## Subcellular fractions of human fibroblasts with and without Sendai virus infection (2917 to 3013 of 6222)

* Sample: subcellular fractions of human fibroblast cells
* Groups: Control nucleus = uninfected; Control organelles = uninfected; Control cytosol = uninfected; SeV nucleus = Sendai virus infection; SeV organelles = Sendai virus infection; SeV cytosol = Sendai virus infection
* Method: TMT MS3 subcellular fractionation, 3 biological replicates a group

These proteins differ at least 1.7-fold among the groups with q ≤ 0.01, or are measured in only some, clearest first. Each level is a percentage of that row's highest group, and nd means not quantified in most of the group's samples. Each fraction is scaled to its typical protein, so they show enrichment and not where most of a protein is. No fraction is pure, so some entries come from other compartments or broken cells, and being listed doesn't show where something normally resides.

* GPKOW (G-patch domain and KOW motifs-containing protein); Control nucleus = 96, Control organelles = 24, Control cytosol = 63, SeV nucleus = 100, SeV organelles = 23, SeV cytosol = 59
* MRPL47 (Large ribosomal subunit protein uL29m); Control nucleus = 69, Control organelles = 100, Control cytosol = 23, SeV nucleus = 72, SeV organelles = 89, SeV cytosol = 21
* COX4I1 (Cytochrome c oxidase subunit 4 isoform 1, mitochondrial); Control nucleus = 74, Control organelles = 99, Control cytosol = 19, SeV nucleus = 64, SeV organelles = 100, SeV cytosol = 20
* PHC2 (Polyhomeotic-like protein 2); Control nucleus = 100, Control organelles = 16, Control cytosol = 23, SeV nucleus = 95, SeV organelles = 17, SeV cytosol = 23
* ENG (Endoglin); Control nucleus = 46, Control organelles = 100, Control cytosol = 21, SeV nucleus = 47, SeV organelles = 94, SeV cytosol = 21
* ARAF (Serine/threonine-protein kinase A-Raf); Control nucleus = 24, Control organelles = 43, Control cytosol = 100, SeV nucleus = 26, SeV organelles = 49, SeV cytosol = 84
* SENP1 (Sentrin-specific protease 1); Control nucleus = 100, Control organelles = 30, Control cytosol = 27, SeV nucleus = 87, SeV organelles = 29, SeV cytosol = 22
* RGS20 (Regulator of G-protein signaling 20); Control nucleus = 41, Control organelles = 87, Control cytosol = 22, SeV nucleus = 41, SeV organelles = 100, SeV cytosol = 22
* FAM234B (Protein FAM234B); Control nucleus = 33, Control organelles = 90, Control cytosol = 19, SeV nucleus = 30, SeV organelles = 100, SeV cytosol = 20
* SLC12A6 (Solute carrier family 12 member 6); Control nucleus = 38, Control organelles = 95, Control cytosol = 28, SeV nucleus = 41, SeV organelles = 100, SeV cytosol = 30
* APBA2 (Amyloid-beta A4 precursor protein-binding family A member 2); Control nucleus = 24, Control organelles = 27, Control cytosol = 100, SeV nucleus = 19, SeV organelles = 26, SeV cytosol = 86
* RBBP6 (E3 ubiquitin-protein ligase RBBP6); Control nucleus = 82, Control organelles = 32, Control cytosol = 18, SeV nucleus = 100, SeV organelles = 19, SeV cytosol = 16
* UFL1 (E3 UFM1-protein ligase 1); Control nucleus = 71, Control organelles = 100, Control cytosol = 22, SeV nucleus = 65, SeV organelles = 98, SeV cytosol = 22
* TMEM230 (Transmembrane protein 230); Control nucleus = 77, Control organelles = 82, Control cytosol = 15, SeV nucleus = 72, SeV organelles = 100, SeV cytosol = 12
* DDAH2 (Putative hydrolase DDAH2); Control nucleus = 24, Control organelles = 45, Control cytosol = 100, SeV nucleus = 28, SeV organelles = 45, SeV cytosol = 92
* PUS7 (Pseudouridylate synthase 7 homolog); Control nucleus = 60, Control organelles = 26, Control cytosol = 93, SeV nucleus = 57, SeV organelles = 28, SeV cytosol = 100
* ADRM1 (Proteasomal ubiquitin receptor ADRM1); Control nucleus = 25, Control organelles = 24, Control cytosol = 90, SeV nucleus = 24, SeV organelles = 23, SeV cytosol = 100
* CAND2 (Cullin-associated NEDD8-dissociated protein 2); Control nucleus = 27, Control organelles = 31, Control cytosol = 100, SeV nucleus = 26, SeV organelles = 31, SeV cytosol = 98
* VIM (Vimentin); Control nucleus = 85, Control organelles = 32, Control cytosol = 100, SeV nucleus = 88, SeV organelles = 39, SeV cytosol = 90
* PUS7L (Pseudouridylate synthase PUS7L); Control nucleus = 57, Control organelles = 30, Control cytosol = 94, SeV nucleus = 47, SeV organelles = 28, SeV cytosol = 100
* MYL12B (Myosin regulatory light chain 12B); Control nucleus = 56, Control organelles = 27, Control cytosol = 100, SeV nucleus = 55, SeV organelles = 29, SeV cytosol = 92
* FOXC1 (Forkhead box protein C1); Control nucleus = 96, Control organelles = 20, Control cytosol = 22, SeV nucleus = 100, SeV organelles = 17, SeV cytosol = 15
* UBE2I (SUMO-conjugating enzyme UBC9); Control nucleus = 77, Control organelles = 30, Control cytosol = 97, SeV nucleus = 74, SeV organelles = 30, SeV cytosol = 100
* CRAT (Carnitine O-acetyltransferase); Control nucleus = 88, Control organelles = 100, Control cytosol = 34, SeV nucleus = 82, SeV organelles = 94, SeV cytosol = 30
* GFM1 (Elongation factor G, mitochondrial); Control nucleus = 77, Control organelles = 100, Control cytosol = 27, SeV nucleus = 72, SeV organelles = 88, SeV cytosol = 28
* FYCO1 (FYVE and coiled-coil domain-containing protein 1); Control nucleus = 24, Control organelles = 40, Control cytosol = 100, SeV nucleus = 27, SeV organelles = 47, SeV cytosol = 82
* SH3BP4 (SH3 domain-binding protein 4); Control nucleus = 69, Control organelles = 100, Control cytosol = 35, SeV nucleus = 62, SeV organelles = 90, SeV cytosol = 32
* PRPF38A (Pre-mRNA-splicing factor 38A); Control nucleus = 100, Control organelles = 22, Control cytosol = 24, SeV nucleus = 97, SeV organelles = 23, SeV cytosol = 25
* EHBP1L1 (EH domain-binding protein 1-like protein 1); Control nucleus = 34, Control organelles = 55, Control cytosol = 92, SeV nucleus = 30, SeV organelles = 50, SeV cytosol = 100
* TRPA1 (Transient receptor potential cation channel subfamily A member 1); Control nucleus = 12, Control organelles = 13, Control cytosol = 9, SeV nucleus = 53, SeV organelles = 100, SeV cytosol = 17
* PPP2R1B (Serine/threonine-protein phosphatase 2A 65 kDa regulatory subunit A beta isoform); Control nucleus = 31, Control organelles = 31, Control cytosol = 100, SeV nucleus = 31, SeV organelles = 35, SeV cytosol = 100
* GSTZ1 (Maleylacetoacetate isomerase); Control nucleus = 23, Control organelles = 31, Control cytosol = 92, SeV nucleus = 24, SeV organelles = 29, SeV cytosol = 100
* EIF2B2 (Translation initiation factor eIF2B subunit beta); Control nucleus = 25, Control organelles = 42, Control cytosol = 100, SeV nucleus = 25, SeV organelles = 45, SeV cytosol = 83
* IPO7 (Importin-7); Control nucleus = 21, Control organelles = 32, Control cytosol = 96, SeV nucleus = 19, SeV organelles = 42, SeV cytosol = 100
* GALNT5 (Polypeptide N-acetylgalactosaminyltransferase 5); Control nucleus = 44, Control organelles = 100, Control cytosol = 23, SeV nucleus = 44, SeV organelles = 81, SeV cytosol = 24
* ADNP2 (Activity-dependent neuroprotector homeobox protein 2); Control nucleus = 100, Control organelles = 30, Control cytosol = 20, SeV nucleus = 94, SeV organelles = 26, SeV cytosol = 22
* BRAT1 (Integrator complex assembly factor BRAT1); Control nucleus = 38, Control organelles = 28, Control cytosol = 99, SeV nucleus = 36, SeV organelles = 30, SeV cytosol = 100
* ACTR1B (Beta-centractin); Control nucleus = 24, Control organelles = 37, Control cytosol = 100, SeV nucleus = 28, SeV organelles = 43, SeV cytosol = 90
* DNAJC11 (DnaJ homolog subfamily C member 11); Control nucleus = 81, Control organelles = 100, Control cytosol = 29, SeV nucleus = 74, SeV organelles = 91, SeV cytosol = 29
* TPP1 (Tripeptidyl-peptidase 1); Control nucleus = 37, Control organelles = 100, Control cytosol = 25, SeV nucleus = 37, SeV organelles = 87, SeV cytosol = 24
* PPP1R12A (Protein phosphatase 1 regulatory subunit 12A); Control nucleus = 38, Control organelles = 37, Control cytosol = 99, SeV nucleus = 34, SeV organelles = 40, SeV cytosol = 100
* DDX55 (ATP-dependent RNA helicase DDX55); Control nucleus = 98, Control organelles = 29, Control cytosol = 27, SeV nucleus = 100, SeV organelles = 24, SeV cytosol = 24
* ZSWIM8 (Zinc finger SWIM domain-containing protein 8); Control nucleus = 25, Control organelles = 34, Control cytosol = 98, SeV nucleus = 26, SeV organelles = 38, SeV cytosol = 100
* HDAC4 (Histone deacetylase 4); Control nucleus = 18, Control organelles = 22, Control cytosol = 100, SeV nucleus = 27, SeV organelles = 23, SeV cytosol = 88
* NRP1 (Neuropilin-1); Control nucleus = 58, Control organelles = 100, Control cytosol = 32, SeV nucleus = 54, SeV organelles = 95, SeV cytosol = 30
* ZEB2 (Zinc finger E-box-binding homeobox 2); Control nucleus = 80, Control organelles = 27, Control cytosol = 23, SeV nucleus = 100, SeV organelles = 22, SeV cytosol = 19
* GABPB1 (GA-binding protein subunit beta-1); Control nucleus = 99, Control organelles = 19, Control cytosol = 31, SeV nucleus = 100, SeV organelles = 21, SeV cytosol = 32
* HIP1 (Huntingtin-interacting protein 1); Control nucleus = 78, Control organelles = 99, Control cytosol = 31, SeV nucleus = 71, SeV organelles = 100, SeV cytosol = 31
* RNF34 (E3 ubiquitin-protein ligase RNF34); Control nucleus = 19, Control organelles = 27, Control cytosol = 100, SeV nucleus = 22, SeV organelles = 26, SeV cytosol = 97
* ANKS1A (Ankyrin repeat and SAM domain-containing protein 1A); Control nucleus = 21, Control organelles = 33, Control cytosol = 100, SeV nucleus = 24, SeV organelles = 39, SeV cytosol = 94
* TMEM131 (Transmembrane protein 131); Control nucleus = 84, Control organelles = 94, Control cytosol = 25, SeV nucleus = 92, SeV organelles = 100, SeV cytosol = 26
* EXOC2 (Exocyst complex component 2); Control nucleus = 70, Control organelles = 97, Control cytosol = 32, SeV nucleus = 69, SeV organelles = 100, SeV cytosol = 32
* GTF2E2 (Transcription initiation factor IIE subunit beta); Control nucleus = 100, Control organelles = 30, Control cytosol = 66, SeV nucleus = 97, SeV organelles = 29, SeV cytosol = 69
* SNX21 (Sorting nexin-21); Control nucleus = 20, Control organelles = 36, Control cytosol = 91, SeV nucleus = 18, SeV organelles = 32, SeV cytosol = 100
* CSPG4 (Chondroitin sulfate proteoglycan 4); Control nucleus = 95, Control organelles = 81, Control cytosol = 29, SeV nucleus = 100, SeV organelles = 85, SeV cytosol = 29
* ZNF644 (Zinc finger protein 644); Control nucleus = 91, Control organelles = 21, Control cytosol = 28, SeV nucleus = 100, SeV organelles = 22, SeV cytosol = 30
* FBN2 (Fibrillin-2); Control nucleus = 67, Control organelles = 100, Control cytosol = 31, SeV nucleus = 64, SeV organelles = 95, SeV cytosol = 31
* CD63 (CD63 antigen); Control nucleus = 33, Control organelles = 100, Control cytosol = 21, SeV nucleus = 33, SeV organelles = 95, SeV cytosol = 22
* KCNN2 (Small conductance calcium-activated potassium channel protein 2); Control nucleus = 65, Control organelles = 100, Control cytosol = 25, SeV nucleus = 54, SeV organelles = 85, SeV cytosol = 26
* TMEM87A (Transmembrane protein 87A); Control nucleus = 40, Control organelles = 95, Control cytosol = 32, SeV nucleus = 42, SeV organelles = 100, SeV cytosol = 25
* USE1 (Vesicle transport protein USE1); Control nucleus = 61, Control organelles = 100, Control cytosol = 26, SeV nucleus = 60, SeV organelles = 96, SeV cytosol = 27
* HADH (Hydroxyacyl-coenzyme A dehydrogenase, mitochondrial); Control nucleus = 84, Control organelles = 100, Control cytosol = 26, SeV nucleus = 72, SeV organelles = 91, SeV cytosol = 28
* MRPL27 (Large ribosomal subunit protein bL27m); Control nucleus = 77, Control organelles = 100, Control cytosol = 12, SeV nucleus = 63, SeV organelles = 85, SeV cytosol = 15
* DTNBP1 (Dysbindin); Control nucleus = 23, Control organelles = 47, Control cytosol = 100, SeV nucleus = 22, SeV organelles = 57, SeV cytosol = 95
* TOR1A (Torsin-1A); Control nucleus = 69, Control organelles = 100, Control cytosol = 22, SeV nucleus = 72, SeV organelles = 86, SeV cytosol = 19
* EXT2 (Exostosin-2); Control nucleus = 65, Control organelles = 100, Control cytosol = 27, SeV nucleus = 59, SeV organelles = 93, SeV cytosol = 26
* MPHOSPH8 (M-phase phosphoprotein 8); Control nucleus = 100, Control organelles = 25, Control cytosol = 27, SeV nucleus = 97, SeV organelles = 23, SeV cytosol = 30
* SCRIB (Protein scribble homolog); Control nucleus = 95, Control organelles = 93, Control cytosol = 32, SeV nucleus = 92, SeV organelles = 100, SeV cytosol = 34
* PDHB (Pyruvate dehydrogenase E1 component subunit beta, mitochondrial); Control nucleus = 77, Control organelles = 100, Control cytosol = 26, SeV nucleus = 73, SeV organelles = 85, SeV cytosol = 26
* TATDN1 (Deoxyribonuclease TATDN1); Control nucleus = 22, Control organelles = 23, Control cytosol = 93, SeV nucleus = 22, SeV organelles = 23, SeV cytosol = 100
* OAS2 (2'-5'-oligoadenylate synthase 2); Control nucleus = 16, Control organelles = 16, Control cytosol = 33, SeV nucleus = 46, SeV organelles = 100, SeV cytosol = 67
* R3HCC1 (R3H and coiled-coil domain-containing protein 1); Control nucleus = 26, Control organelles = 29, Control cytosol = 100, SeV nucleus = 24, SeV organelles = 36, SeV cytosol = 95
* MSH6 (DNA mismatch repair protein Msh6); Control nucleus = 100, Control organelles = 21, Control cytosol = 40, SeV nucleus = 99, SeV organelles = 20, SeV cytosol = 43
* CSGALNACT2 (Chondroitin sulfate N-acetylgalactosaminyltransferase 2); Control nucleus = 51, Control organelles = 100, Control cytosol = 22, SeV nucleus = 55, SeV organelles = 94, SeV cytosol = 21
* SGCB (Beta-sarcoglycan); Control nucleus = 89, Control organelles = 100, Control cytosol = 25, SeV nucleus = 98, SeV organelles = 99, SeV cytosol = 25
* CHUK (Inhibitor of nuclear factor kappa-B kinase subunit alpha); Control nucleus = 24, Control organelles = 35, Control cytosol = 100, SeV nucleus = 27, SeV organelles = 36, SeV cytosol = 93
* HADHB (Trifunctional enzyme subunit beta, mitochondrial); Control nucleus = 92, Control organelles = 100, Control cytosol = 25, SeV nucleus = 90, SeV organelles = 91, SeV cytosol = 25
* CDK4 (Cyclin-dependent kinase 4); Control nucleus = 25, Control organelles = 19, Control cytosol = 92, SeV nucleus = 28, SeV organelles = 23, SeV cytosol = 100
* PIGS (GPI-anchor transamidase component PIGS); Control nucleus = 72, Control organelles = 100, Control cytosol = 29, SeV nucleus = 72, SeV organelles = 90, SeV cytosol = 27
* RNF2 (E3 ubiquitin-protein ligase RING2); Control nucleus = 77, Control organelles = 16, Control cytosol = 27, SeV nucleus = 100, SeV organelles = 15, SeV cytosol = 24
* CCT5 (T-complex protein 1 subunit epsilon); Control nucleus = 29, Control organelles = 60, Control cytosol = 100, SeV nucleus = 29, SeV organelles = 59, SeV cytosol = 92
* DENND4C (DENN domain-containing protein 4C); Control nucleus = 25, Control organelles = 34, Control cytosol = 100, SeV nucleus = 26, SeV organelles = 40, SeV cytosol = 93
* URGCP (Up-regulator of cell proliferation); Control nucleus = 26, Control organelles = 30, Control cytosol = 96, SeV nucleus = 27, SeV organelles = 35, SeV cytosol = 100
* GALK2 (N-acetylgalactosamine kinase); Control nucleus = 12, Control organelles = 13, Control cytosol = 100, SeV nucleus = 12, SeV organelles = 13, SeV cytosol = 96
* THOC5 (THO complex subunit 5); Control nucleus = 100, Control organelles = 27, Control cytosol = 19, SeV nucleus = 94, SeV organelles = 16, SeV cytosol = 17
* DNAJC13 (DnaJ homolog subfamily C member 13); Control nucleus = 32, Control organelles = 100, Control cytosol = 42, SeV nucleus = 31, SeV organelles = 97, SeV cytosol = 44
* EXD2 (Exonuclease 3'-5' domain-containing protein 2); Control nucleus = 73, Control organelles = 100, Control cytosol = 16, SeV nucleus = 66, SeV organelles = 91, SeV cytosol = 17
* BICRA (BRD4-interacting chromatin-remodeling complex-associated protein); Control nucleus = 100, Control organelles = 27, Control cytosol = 25, SeV nucleus = 91, SeV organelles = 18, SeV cytosol = 24
* TTC28 (Tetratricopeptide repeat protein 28); Control nucleus = 25, Control organelles = 32, Control cytosol = 96, SeV nucleus = 23, SeV organelles = 36, SeV cytosol = 100
* ACTL6A (Actin-like protein 6A); Control nucleus = 100, Control organelles = 29, Control cytosol = 67, SeV nucleus = 100, SeV organelles = 22, SeV cytosol = 75
* TPRG1L (Tumor protein p63-regulated gene 1-like protein); Control nucleus = 22, Control organelles = 98, Control cytosol = 48, SeV nucleus = 24, SeV organelles = 100, SeV cytosol = 44
* ZNF532 (Zinc finger protein 532); Control nucleus = 100, Control organelles = 25, Control cytosol = 25, SeV nucleus = 91, SeV organelles = 22, SeV cytosol = 25
* SLC25A20 (Mitochondrial carnitine/acylcarnitine carrier protein); Control nucleus = 72, Control organelles = 100, Control cytosol = 22, SeV nucleus = 74, SeV organelles = 81, SeV cytosol = 24
* GPR89A (Golgi pH regulator A); Control nucleus = 83, Control organelles = 100, Control cytosol = 28, SeV nucleus = 86, SeV organelles = 94, SeV cytosol = 22
* GPR180 (Integral membrane protein GPR180); Control nucleus = 51, Control organelles = 97, Control cytosol = 22, SeV nucleus = 51, SeV organelles = 100, SeV cytosol = 21
* NFAT5 (Nuclear factor of activated T-cells 5); Control nucleus = 58, Control organelles = 25, Control cytosol = 100, SeV nucleus = 68, SeV organelles = 22, SeV cytosol = 94
* CD47 (Leukocyte surface antigen CD47); Control nucleus = 53, Control organelles = 98, Control cytosol = 22, SeV nucleus = 55, SeV organelles = 100, SeV cytosol = 21